## Positive-mode LC-MS metabolites in young and older red blood cells of wild-type and Prdx2 knockout mice

Male wild-type and peroxiredoxin 2 (Prdx2) knockout mice received one intravenous injection of biotin to label their circulating red blood cells. At 8, 15 and 20 days later, the labelled (older) cells and the unlabelled cells formed after the injection were separated with streptavidin beads and profiled. Prdx2 is an abundant erythrocyte peroxidase that removes hydrogen peroxide, so its loss leaves the cells more exposed to oxidative stress. Mice sampled at day 8 were bled one day after labelling to stimulate production of new cells.

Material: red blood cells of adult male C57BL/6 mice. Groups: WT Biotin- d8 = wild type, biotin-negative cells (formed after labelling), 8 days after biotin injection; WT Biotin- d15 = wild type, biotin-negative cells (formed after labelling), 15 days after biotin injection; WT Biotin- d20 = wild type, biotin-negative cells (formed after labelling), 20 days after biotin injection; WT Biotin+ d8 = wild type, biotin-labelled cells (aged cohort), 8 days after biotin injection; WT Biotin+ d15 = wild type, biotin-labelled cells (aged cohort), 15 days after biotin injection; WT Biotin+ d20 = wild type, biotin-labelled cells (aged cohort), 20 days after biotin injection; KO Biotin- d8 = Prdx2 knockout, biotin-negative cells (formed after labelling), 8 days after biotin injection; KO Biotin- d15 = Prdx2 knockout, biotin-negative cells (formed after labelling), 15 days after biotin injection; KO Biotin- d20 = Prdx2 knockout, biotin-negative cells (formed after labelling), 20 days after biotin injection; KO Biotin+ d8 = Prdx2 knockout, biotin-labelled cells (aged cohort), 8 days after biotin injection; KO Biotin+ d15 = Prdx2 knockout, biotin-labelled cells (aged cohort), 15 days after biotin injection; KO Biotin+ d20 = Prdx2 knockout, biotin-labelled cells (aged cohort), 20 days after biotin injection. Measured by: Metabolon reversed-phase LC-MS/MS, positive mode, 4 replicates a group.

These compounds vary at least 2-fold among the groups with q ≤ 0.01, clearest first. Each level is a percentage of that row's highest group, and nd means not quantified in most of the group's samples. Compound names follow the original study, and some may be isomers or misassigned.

metabolite,WT Biotin- d8,WT Biotin- d15,WT Biotin- d20,WT Biotin+ d8,WT Biotin+ d15,WT Biotin+ d20,KO Biotin- d8,KO Biotin- d15,KO Biotin- d20,KO Biotin+ d8,KO Biotin+ d15,KO Biotin+ d20
Carnitine,100,48,39,10,4,3,82,47,73,6,2,4
CAR 8:0,100,50,43,7,6,5,79,41,71,5,2,3
Spermidine,100,63,41,9,5,4,98,48,64,6,2,2
Deoxycarnitine,100,44,35,11,5,4,79,45,52,12,5,3
CAR 2:0,100,48,43,15,7,6,73,50,56,15,9,9
Choline,88,49,62,15,11,8,100,75,57,16,9,6
Ergothioneine,100,81,96,46,39,27,57,44,63,19,10,10
Pantothenic acid,100,54,51,29,34,25,77,60,37,38,36,12
Phenylalanine,94,42,33,22,19,15,100,76,85,23,27,25
Pyroglutamic acid,97,55,57,28,25,27,100,80,89,32,24,20
Betaine,100,51,41,36,26,20,58,44,80,20,20,27
Tryptophan,84,54,40,23,27,17,100,84,83,21,29,22
NMN,24,20,24,39,54,47,28,43,35,65,100,94
5'-Methylthioadenosine,93,100,78,53,59,51,79,79,96,39,36,25
Leucine,91,48,45,31,33,29,100,89,86,34,44,40
Lysine,66,45,59,28,32,32,100,69,81,41,34,20
Taurine,81,61,55,40,40,35,68,100,74,34,29,34
gamma-Glutamylvaline,28,55,62,63,98,100,39,82,68,68,90,59
NAD+,35,27,28,52,77,62,23,17,38,68,100,88
AMP,45,23,29,32,20,29,65,100,52,13,74,23
S-Methylglutathione,86,67,59,43,45,43,90,73,100,40,27,37
Succinylcarnitine,100,84,83,53,55,47,75,78,63,50,46,35
gamma-Glutamylleucine,100,76,65,34,54,51,91,97,83,55,64,33
Proline,77,46,54,47,44,37,84,51,100,41,32,41
Threonine,77,51,79,79,49,63,57,56,100,60,31,50
Glutathione,88,62,57,51,58,61,92,67,100,49,47,54
Glutamine,34,33,55,100,73,63,26,56,54,93,66,51
Stachydrine,65,37,37,31,35,34,68,76,100,39,52,47
IMP,29,27,41,60,41,100,39,84,65,95,41,70

Carnitine, several acylcarnitines, spermidine and choline are highest in the unlabelled, younger cells of both genotypes and fall several-fold to more than twenty-fold in the labelled cells, consistent with loss of reticulocyte-associated metabolites as cells mature. NMN and NAD+ run the other way, reaching their highest levels in labelled knockout cells at days 15 and 20. The unlabelled fractions were less pure than the labelled ones, so they carry some older cells.